Anionic liver metabolites in wild-type and Nnmt-knockout mice with or without 4T1 breast tumours

Female BALB/c mice, wild type or lacking nicotinamide N-methyltransferase (NNMT), were either sham-operated or given a subcutaneous 4T1 mouse breast tumour, and livers were collected 14 days later. NNMT uses S-adenosylmethionine to methylate nicotinamide into 1-methylnicotinamide, and distant tumours induce it in the liver. Anionic polar metabolites were measured by ion chromatography with high-resolution tandem mass spectrometry.

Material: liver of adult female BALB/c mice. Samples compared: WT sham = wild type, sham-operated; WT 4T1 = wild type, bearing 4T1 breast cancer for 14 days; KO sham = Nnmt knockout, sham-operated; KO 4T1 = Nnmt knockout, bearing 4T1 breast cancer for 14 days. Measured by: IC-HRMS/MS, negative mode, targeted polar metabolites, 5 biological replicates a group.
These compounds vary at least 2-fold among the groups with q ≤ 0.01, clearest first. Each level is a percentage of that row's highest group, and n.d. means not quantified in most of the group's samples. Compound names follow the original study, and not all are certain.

N-Acetylalanine: WT sham = 16, WT 4T1 = 73, KO sham = 15, KO 4T1 = 100
N-Acetylaspartic acid: WT sham = 25, WT 4T1 = 66, KO sham = 16, KO 4T1 = 100
Phosphoenolpyruvic acid: WT sham = 100, WT 4T1 = 25, KO sham = 82, KO 4T1 = 54
2-Dehydrogluconic acid: WT sham = 97, WT 4T1 = 29, KO sham = 100, KO 4T1 = 46
CTP: WT sham = 39, WT 4T1 = 73, KO sham = 25, KO 4T1 = 100
Glucose 6-phosphate: WT sham = 100, WT 4T1 = 23, KO sham = 91, KO 4T1 = 43
Maltotetraose: WT sham = 100, WT 4T1 = 29, KO sham = 94, KO 4T1 = 40
2-Hydroxyglutaric acid: WT sham = 34, WT 4T1 = 77, KO sham = 35, KO 4T1 = 100
6-Phosphogluconic acid: WT sham = 44, WT 4T1 = 74, KO sham = 40, KO 4T1 = 100
Uracil: WT sham = 35, WT 4T1 = 80, KO sham = 46, KO 4T1 = 100
Glucose 1-phosphate: WT sham = 100, WT 4T1 = 31, KO sham = 87, KO 4T1 = 42
Fructose 6-phosphate: WT sham = 100, WT 4T1 = 28, KO sham = 88, KO 4T1 = 49
Sorbitol 6-phosphate: WT sham = 100, WT 4T1 = 37, KO sham = 85, KO 4T1 = 62
Fructose 1,6-bisphosphate: WT sham = 47, WT 4T1 = 61, KO sham = 34, KO 4T1 = 100

Hexose phosphates such as glucose 6-phosphate, fructose 6-phosphate and glucose 1-phosphate, together with phosphoenolpyruvic acid, are highest in sham livers and lower with a tumour in both genotypes, in line with reduced hepatic glycolytic metabolism. Uracil, CTP and N-acetylalanine rise with a tumour in both genotypes.